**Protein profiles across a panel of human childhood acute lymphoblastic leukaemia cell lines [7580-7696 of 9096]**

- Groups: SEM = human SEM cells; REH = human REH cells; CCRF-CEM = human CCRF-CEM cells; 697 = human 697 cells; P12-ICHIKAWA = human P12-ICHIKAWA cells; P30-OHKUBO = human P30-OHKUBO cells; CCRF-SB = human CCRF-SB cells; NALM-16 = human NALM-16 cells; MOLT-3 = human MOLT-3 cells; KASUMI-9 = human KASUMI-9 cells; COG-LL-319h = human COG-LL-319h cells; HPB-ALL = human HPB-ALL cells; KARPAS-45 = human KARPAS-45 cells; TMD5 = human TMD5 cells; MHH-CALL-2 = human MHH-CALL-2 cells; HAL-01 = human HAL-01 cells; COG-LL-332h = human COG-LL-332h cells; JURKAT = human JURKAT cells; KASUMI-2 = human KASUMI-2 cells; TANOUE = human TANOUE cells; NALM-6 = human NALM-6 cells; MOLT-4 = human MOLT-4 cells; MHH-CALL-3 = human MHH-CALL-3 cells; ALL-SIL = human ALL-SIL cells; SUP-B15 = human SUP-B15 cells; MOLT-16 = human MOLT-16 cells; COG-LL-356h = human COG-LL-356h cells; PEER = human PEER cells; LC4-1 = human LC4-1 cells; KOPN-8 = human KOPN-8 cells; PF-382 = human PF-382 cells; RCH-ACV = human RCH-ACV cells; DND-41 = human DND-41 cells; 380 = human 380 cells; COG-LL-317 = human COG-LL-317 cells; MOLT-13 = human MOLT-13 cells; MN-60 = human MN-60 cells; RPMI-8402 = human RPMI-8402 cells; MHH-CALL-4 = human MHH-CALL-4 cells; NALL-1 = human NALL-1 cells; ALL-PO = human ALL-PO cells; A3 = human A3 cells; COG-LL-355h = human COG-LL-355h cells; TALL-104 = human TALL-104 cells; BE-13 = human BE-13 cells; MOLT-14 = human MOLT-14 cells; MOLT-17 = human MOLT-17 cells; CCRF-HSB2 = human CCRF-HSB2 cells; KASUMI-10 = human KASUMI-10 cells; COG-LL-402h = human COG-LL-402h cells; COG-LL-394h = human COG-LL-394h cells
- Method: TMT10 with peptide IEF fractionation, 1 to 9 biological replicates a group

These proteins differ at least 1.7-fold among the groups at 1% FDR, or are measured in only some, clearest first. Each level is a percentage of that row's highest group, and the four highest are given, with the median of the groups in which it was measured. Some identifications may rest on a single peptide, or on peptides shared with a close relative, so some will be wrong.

gene,protein,levels
DISC1,Disrupted in schizophrenia 1 protein,"SUP-B15 (100), CCRF-CEM (87), MHH-CALL-4 (81), COG-LL-394h (75), median of 30 (40)"
CPEB2,cytoplasmic polyadenylation element binding protein 2,"ALL-PO (100), SEM (56), KASUMI-10 (45), KOPN-8 (44), median of 32 (21)"
KIF11,Kinesin-like protein KIF11,"MOLT-17 (100), DND-41 (87), TANOUE (86), HPB-ALL (86), median of 51 (70)"
RNF6,E3 ubiquitin-protein ligase RNF6,"JURKAT (100), MOLT-3 (51), A3 (50), MOLT-16 (48), median of 51 (39)"
RETREG3,Reticulophagy regulator 3,"COG-LL-356h (100), BE-13 (96), PEER (92), CCRF-SB (92), median of 51 (63)"
KIF24,Kinesin-like protein KIF24,"380 (100), KOPN-8 (99), MHH-CALL-2 (99), COG-LL-319h (92), median of 51 (67)"
DGCR8,Microprocessor complex subunit DGCR8,"HPB-ALL (100), DND-41 (87), COG-LL-319h (86), REH (83), median of 51 (72)"
RAD51B,DNA repair protein RAD51 homolog 2,"MOLT-14 (100), MOLT-3 (98), MOLT-13 (93), MOLT-4 (91), median of 51 (68)"
HNRNPL,heterogeneous nuclear ribonucleoprotein L,"MN-60 (100), MOLT-13 (95), TMD5 (91), JURKAT (89), median of 51 (75)"
EEF1A1,eukaryotic translation elongation factor 1 alpha 1,"COG-LL-319h (100), BE-13 (71), HPB-ALL (67), PEER (62), median of 50 (46)"
SAMD4B,sterile alpha motif domain containing 4B,"ALL-PO (100), RPMI-8402 (92), 697 (86), P12-ICHIKAWA (85), median of 51 (70)"
DENND4A,DENN domain containing 4A,"MHH-CALL-2 (100), TALL-104 (55), NALL-1 (53), ALL-SIL (47), median of 29 (33)"
ZCCHC2,Zinc finger CCHC domain-containing protein 2,"697 (100), NALM-16 (95), JURKAT (94), A3 (94), median of 51 (58)"
STT3A,Dolichyl-diphosphooligosaccharide--protein glycosyltransferase subunit STT3A,"ALL-PO (100), KASUMI-10 (89), NALL-1 (83), NALM-6 (80), median of 51 (62)"
SPPL2A,Signal peptide peptidase-like 2A,"TALL-104 (100), COG-LL-355h (70), COG-LL-356h (60), COG-LL-402h (59), median of 50 (38)"
TARS2,"Threonine--tRNA ligase, mitochondrial","MN-60 (100), CCRF-SB (87), TANOUE (86), NALM-16 (81), median of 51 (63)"
SIGIRR,single Ig and TIR domain containing,"ALL-SIL (100), TALL-104 (96), CCRF-CEM (84), JURKAT (82), median of 45 (48)"
FKRP,Ribitol 5-phosphate transferase FKRP,"COG-LL-356h (100), ALL-PO (90), CCRF-CEM (87), BE-13 (86), median of 51 (67)"
VASH1,Tubulinyl-Tyr carboxypeptidase 1,"TMD5 (100), KASUMI-2 (97), COG-LL-355h (91), TALL-104 (76), median of 26 (26)"
UTP18,U3 small nucleolar RNA-associated protein 18 homolog,"ALL-PO (100), TANOUE (95), JURKAT (92), MN-60 (92), median of 51 (71)"
SPG21,Maspardin,"COG-LL-394h (100), COG-LL-355h (98), MN-60 (88), KASUMI-10 (86), median of 51 (65)"
RNLS,"renalase, FAD dependent amine oxidase","COG-LL-394h (100), ALL-PO (53), PEER (52), LC4-1 (19), median of 9 (17)"
TUFM,"Elongation factor Tu, mitochondrial","MN-60 (100), TANOUE (84), COG-LL-355h (84), TMD5 (83), median of 51 (67)"
FANCL,E3 ubiquitin-protein ligase FANCL,"RPMI-8402 (100), MOLT-16 (75), HPB-ALL (74), CCRF-CEM (72), median of 51 (56)"
HDAC3,Histone deacetylase 3,"RPMI-8402 (100), KASUMI-9 (90), KASUMI-10 (90), TMD5 (90), median of 51 (76)"
WDR12,Ribosome biogenesis protein WDR12,"697 (100), TANOUE (95), JURKAT (92), A3 (92), median of 51 (69)"
HELQ,Helicase POLQ-like,"A3 (100), KOPN-8 (87), MOLT-14 (82), KARPAS-45 (81), median of 51 (62)"
ASDURF,ASNSD1 upstream open reading frame protein,"ALL-PO (100), DND-41 (100), TANOUE (92), HPB-ALL (88), median of 51 (73)"
WDR43,WD repeat-containing protein 43,"MN-60 (100), ALL-PO (95), TANOUE (95), 697 (94), median of 51 (73)"
VPS8,Vacuolar protein sorting-associated protein 8 homolog,"KASUMI-10 (100), TALL-104 (100), BE-13 (98), COG-LL-355h (98), median of 51 (74)"
ERI2,ERI1 exoribonuclease 2,"HPB-ALL (100), KARPAS-45 (80), NALL-1 (59), MOLT-16 (58), median of 29 (33)"
KCNAB2,potassium voltage-gated channel subfamily A regulatory beta subunit 2,"TALL-104 (100), A3 (85), JURKAT (84), TANOUE (51), median of 16 (26)"
LARP1,La-related protein 1,"TANOUE (100), JURKAT (90), MN-60 (90), 697 (83), median of 51 (70)"
SLC29A3,Equilibrative nucleoside transporter 3,"MHH-CALL-4 (100), COG-LL-394h (94), KASUMI-10 (85), TMD5 (67), median of 49 (45)"
FBL,rRNA 2'-O-methyltransferase fibrillarin,"MN-60 (100), TANOUE (88), ALL-PO (86), HPB-ALL (82), median of 51 (66)"
SCGB2A1,Mammaglobin-B,"DND-41 (100), TANOUE (24), HAL-01 (22), 380 (19), median of 7 (19)"
ZDHHC6,Palmitoyltransferase ZDHHC6,"COG-LL-394h (100), LC4-1 (84), PEER (81), TALL-104 (80), median of 51 (62)"
ZNF888,Zinc finger protein 888,"MHH-CALL-3 (100), 697 (88), RCH-ACV (87), COG-LL-394h (87), median of 48 (67)"
RPL11,ribosomal protein L11,"MN-60 (100), 697 (92), COG-LL-356h (90), CCRF-SB (89), median of 51 (72)"
CERS2,Ceramide synthase 2,"ALL-PO (100), TANOUE (86), HPB-ALL (83), SEM (83), median of 51 (68)"
RPS6,Small ribosomal subunit protein eS6,"MN-60 (100), 697 (90), MOLT-16 (81), COG-LL-356h (81), median of 51 (68)"
NDUFS3,"NADH dehydrogenase [ubiquinone] iron-sulfur protein 3, mitochondrial","MN-60 (100), MHH-CALL-4 (99), COG-LL-317 (93), DND-41 (93), median of 51 (75)"
NOL11,Nucleolar protein 11,"MN-60 (100), 697 (99), TANOUE (97), ALL-PO (94), median of 51 (71)"
MED10,Mediator of RNA polymerase II transcription subunit 10,"RPMI-8402 (100), MOLT-14 (91), CCRF-HSB2 (87), KASUMI-10 (86), median of 51 (61)"
LYRM7,Complex III assembly factor LYRM7,"MN-60 (100), ALL-PO (100), LC4-1 (95), MOLT-17 (94), median of 51 (75)"
NFKBIE,NFKB inhibitor epsilon,"CCRF-SB (100), MN-60 (96), COG-LL-356h (96), COG-LL-394h (85), median of 51 (66)"
IPO8,Importin-8,"HPB-ALL (100), NALM-16 (88), KASUMI-2 (86), NALL-1 (85), median of 51 (70)"
TNFAIP8L1,Tumor necrosis factor alpha-induced protein 8-like protein 1,"COG-LL-355h (100), NALL-1 (92), ALL-PO (82), A3 (75), median of 51 (42)"
MRPL27,mitochondrial ribosomal protein L27,"MN-60 (100), MHH-CALL-4 (94), TANOUE (93), NALM-16 (92), median of 51 (75)"
UBE3A,Ubiquitin-protein ligase E3A,"JURKAT (100), 697 (84), HPB-ALL (83), MOLT-13 (82), median of 51 (70)"
STK40,Serine/threonine-protein kinase 40,"CCRF-SB (100), TALL-104 (100), KOPN-8 (99), NALM-16 (99), median of 51 (73)"
ADAT3,adenosine deaminase tRNA specific 3,"MN-60 (100), KARPAS-45 (96), TANOUE (96), A3 (91), median of 51 (69)"
PIGT,GPI-anchor transamidase component PIGT,"ALL-PO (100), CCRF-CEM (100), TALL-104 (99), KASUMI-10 (95), median of 51 (76)"
CACFD1,Calcium channel flower homolog,"COG-LL-402h (100), COG-LL-355h (67), CCRF-CEM (67), MOLT-3 (66), median of 22 (36)"
B3GALT6,"Beta-1,3-galactosyltransferase 6","TALL-104 (100), SUP-B15 (97), KASUMI-10 (89), HAL-01 (85), median of 51 (63)"
AMFR,E3 ubiquitin-protein ligase AMFR,"MOLT-16 (100), P12-ICHIKAWA (95), CCRF-CEM (88), MOLT-17 (86), median of 51 (70)"
RIF1,Telomere-associated protein RIF1,"REH (100), RPMI-8402 (94), MOLT-4 (94), DND-41 (91), median of 51 (79)"
ZFTRAF1,Zinc finger TRAF-type-containing protein 1,"COG-LL-355h (100), P30-OHKUBO (93), SUP-B15 (93), COG-LL-332h (92), median of 51 (69)"
CCDC71,Coiled-coil domain-containing protein 71,"A3 (100), MOLT-3 (92), COG-LL-394h (85), COG-LL-317 (85), median of 51 (58)"
RABL3,Rab-like protein 3,"ALL-PO (100), COG-LL-394h (78), TANOUE (77), MN-60 (71), median of 51 (60)"
HUWE1,E3 ubiquitin-protein ligase HUWE1,"TANOUE (100), KASUMI-10 (99), COG-LL-356h (87), CCRF-SB (78), median of 51 (62)"
YJU2,Splicing factor YJU2,"TANOUE (100), BE-13 (97), PEER (97), KARPAS-45 (92), median of 51 (79)"
BAZ1A,Bromodomain adjacent to zinc finger domain protein 1A,"MOLT-4 (100), 697 (99), JURKAT (95), MOLT-3 (93), median of 51 (76)"
SNUPN,Snurportin-1,"NALL-1 (100), COG-LL-317 (97), MHH-CALL-2 (93), MOLT-16 (91), median of 51 (74)"
TSPAN13,Tetraspanin-13,"NALM-16 (100), KASUMI-10 (65), MHH-CALL-3 (51), 380 (50), median of 51 (34)"
GNL3L,Guanine nucleotide-binding protein-like 3-like protein,"HPB-ALL (100), SEM (92), A3 (90), JURKAT (87), median of 51 (54)"
BUB1B,Mitotic checkpoint serine/threonine-protein kinase BUB1 beta,"MOLT-17 (100), 697 (93), MHH-CALL-2 (92), SUP-B15 (83), median of 51 (65)"
FZD3,Frizzled-3,"697 (100), NALM-6 (87), TANOUE (82), P30-OHKUBO (80), median of 24 (38)"
UBFD1,ubiquitin family domain containing 1,"HPB-ALL (100), DND-41 (78), COG-LL-402h (78), KASUMI-2 (74), median of 51 (63)"
PLK1,Serine/threonine-protein kinase PLK1,"MOLT-17 (100), TANOUE (99), A3 (95), HPB-ALL (88), median of 51 (55)"
ZNF341,Zinc finger protein 341,"MHH-CALL-3 (100), COG-LL-319h (81), KOPN-8 (79), RCH-ACV (72), median of 51 (60)"
PLEKHM2,Pleckstrin homology domain-containing family M member 2,"COG-LL-355h (100), RPMI-8402 (99), CCRF-SB (99), COG-LL-356h (97), median of 51 (74)"
ZBTB14,Zinc finger and BTB domain-containing protein 14,"380 (100), DND-41 (94), COG-LL-394h (91), COG-LL-319h (90), median of 51 (70)"
RPA2,Replication protein A 32 kDa subunit,"NALM-16 (100), COG-LL-394h (97), RPMI-8402 (93), TALL-104 (89), median of 51 (74)"
TAF9,Transcription initiation factor TFIID subunit 9,"RPMI-8402 (100), A3 (95), MOLT-3 (89), P12-ICHIKAWA (88), median of 51 (67)"
NAA10,N-alpha-acetyltransferase 10,"TANOUE (100), ALL-PO (96), PEER (87), HPB-ALL (85), median of 51 (73)"
FASTKD5,"FAST kinase domain-containing protein 5, mitochondrial","BE-13 (100), NALM-6 (98), CCRF-SB (94), 697 (93), median of 51 (67)"
SCNM1,Sodium channel modifier 1,"TANOUE (100), P30-OHKUBO (80), HPB-ALL (73), SEM (66), median of 51 (52)"
TCFL5,transcription factor like 5,"RPMI-8402 (100), COG-LL-355h (64), NALL-1 (49), A3 (47), median of 41 (33)"
ZNF557,Zinc finger protein 557,"SEM (100), 697 (98), HPB-ALL (97), COG-LL-402h (95), median of 51 (76)"
ADSS2,Adenylosuccinate synthetase isozyme 2,"NALL-1 (100), COG-LL-319h (97), KASUMI-2 (91), SEM (91), median of 51 (72)"
HDAC1,Histone deacetylase 1,"CCRF-HSB2 (100), HPB-ALL (85), ALL-SIL (83), P30-OHKUBO (83), median of 51 (71)"
MTA1,Metastasis-associated protein MTA1,"BE-13 (100), PEER (74), ALL-PO (73), MOLT-4 (72), median of 51 (52)"
SMAP1,Stromal membrane-associated protein 1,"COG-LL-319h (100), KASUMI-9 (77), P30-OHKUBO (72), LC4-1 (65), median of 44 (39)"
ATL2,Atlastin-2,"697 (100), NALM-6 (99), MN-60 (93), MOLT-16 (88), median of 51 (71)"
BMP1,Bone morphogenetic protein 1,"ALL-SIL (100), TALL-104 (76), ALL-PO (66), CCRF-HSB2 (60), median of 40 (40)"
TMEM223,Transmembrane protein 223,"TANOUE (100), TALL-104 (98), PEER (83), COG-LL-355h (79), median of 51 (59)"
KIF20A,Kinesin-like protein KIF20A,"697 (100), MOLT-17 (92), COG-LL-319h (84), MHH-CALL-3 (83), median of 51 (63)"
SF1,Splicing factor 1,"P30-OHKUBO (100), PEER (99), ALL-PO (97), HAL-01 (97), median of 51 (79)"
MTG2,Mitochondrial ribosome-associated GTPase 2,"CCRF-SB (100), TANOUE (100), COG-LL-356h (92), CCRF-CEM (88), median of 51 (64)"
DAP3,Small ribosomal subunit protein mS29,"697 (100), MN-60 (91), TANOUE (90), A3 (85), median of 51 (72)"
MCMBP,Mini-chromosome maintenance complex-binding protein,"ALL-SIL (100), KARPAS-45 (94), MOLT-3 (93), TANOUE (93), median of 51 (80)"
ACTBL2,Beta-actin-like protein 2,"CCRF-SB (100), COG-LL-356h (93), TALL-104 (84), BE-13 (79), median of 51 (62)"
LIN52,lin-52 DREAM MuvB core complex component,"MHH-CALL-3 (100), HPB-ALL (97), COG-LL-319h (92), REH (92), median of 51 (74)"
NAXE,NAD(P)H-hydrate epimerase,"MN-60 (100), LC4-1 (93), COG-LL-394h (89), KASUMI-9 (87), median of 51 (61)"
NOS3,nitric oxide synthase 3,"NALL-1 (100), ALL-PO (84), 697 (60), A3 (58), median of 23 (33)"
CDCA7,Cell division cycle-associated protein 7,"SEM (100), JURKAT (92), KARPAS-45 (90), MOLT-16 (88), median of 51 (63)"
SASS6,Spindle assembly abnormal protein 6 homolog,"HPB-ALL (100), CCRF-CEM (85), TANOUE (85), MOLT-17 (83), median of 51 (69)"
PRMT7,Protein arginine N-methyltransferase 7,"JURKAT (100), 697 (86), TANOUE (85), COG-LL-317 (84), median of 51 (64)"
SPRED1,"Sprouty-related, EVH1 domain-containing protein 1","NALM-16 (100), SUP-B15 (73), MHH-CALL-2 (69), TMD5 (68), median of 51 (44)"
AP3M2,adaptor related protein complex 3 subunit mu 2,"ALL-PO (100), COG-LL-355h (97), MOLT-3 (89), COG-LL-356h (87), median of 51 (56)"
AMIGO2,Amphoterin-induced protein 2,"TALL-104 (100), COG-LL-355h (71), A3 (36), MOLT-4 (25), median of 16 (18)"
RPL18,ribosomal protein L18,"MN-60 (100), 697 (91), CCRF-SB (87), COG-LL-356h (86), median of 51 (69)"
CCT6B,T-complex protein 1 subunit zeta-2,"A3 (100), MN-60 (45), COG-LL-402h (40), COG-LL-394h (36), median of 51 (23)"
DOC2A,Double C2-like domain-containing protein alpha,"A3 (100), 697 (71), JURKAT (61), KARPAS-45 (50), median of 31 (28)"
ZNF7,Zinc finger protein 7,"REH (100), ALL-PO (92), SUP-B15 (92), ALL-SIL (81), median of 51 (62)"
WDR47,WD repeat-containing protein 47,"COG-LL-394h (100), ALL-PO (97), CCRF-HSB2 (95), COG-LL-402h (86), median of 51 (68)"
NDUFA3,NADH dehydrogenase [ubiquinone] 1 alpha subcomplex subunit 3,"P12-ICHIKAWA (100), COG-LL-317 (100), MOLT-13 (96), COG-LL-355h (94), median of 51 (77)"
ZNF416,Zinc finger protein 416,"RPMI-8402 (100), MOLT-13 (93), P12-ICHIKAWA (93), MOLT-14 (85), median of 51 (60)"
PHKB,Phosphorylase b kinase regulatory subunit beta,"KASUMI-10 (100), PEER (84), COG-LL-394h (82), COG-LL-355h (81), median of 51 (65)"
RBMX2,"RNA-binding motif protein, X-linked 2","HPB-ALL (100), MOLT-16 (95), P12-ICHIKAWA (84), KARPAS-45 (83), median of 51 (67)"
ERF,ETS domain-containing transcription factor ERF,"P12-ICHIKAWA (100), SUP-B15 (99), CCRF-HSB2 (97), KASUMI-2 (90), median of 51 (68)"
YBX1,Y-box binding protein 1,"HPB-ALL (100), NALM-16 (99), MOLT-13 (83), RPMI-8402 (81), median of 51 (53)"
SNAPIN,SNARE-associated protein Snapin,"COG-LL-355h (100), MN-60 (99), TALL-104 (96), COG-LL-394h (91), median of 51 (76)"
C5orf24,UPF0461 protein C5orf24,"SEM (100), JURKAT (100), COG-LL-319h (97), KASUMI-9 (94), median of 51 (77)"
SPATA2,Spermatogenesis-associated protein 2,"CCRF-SB (100), DND-41 (92), COG-LL-317 (89), MOLT-13 (89), median of 51 (64)"
BTF3L4,Transcription factor BTF3 homolog 4,"COG-LL-394h (100), MHH-CALL-4 (99), ALL-PO (94), COG-LL-355h (92), median of 51 (69)"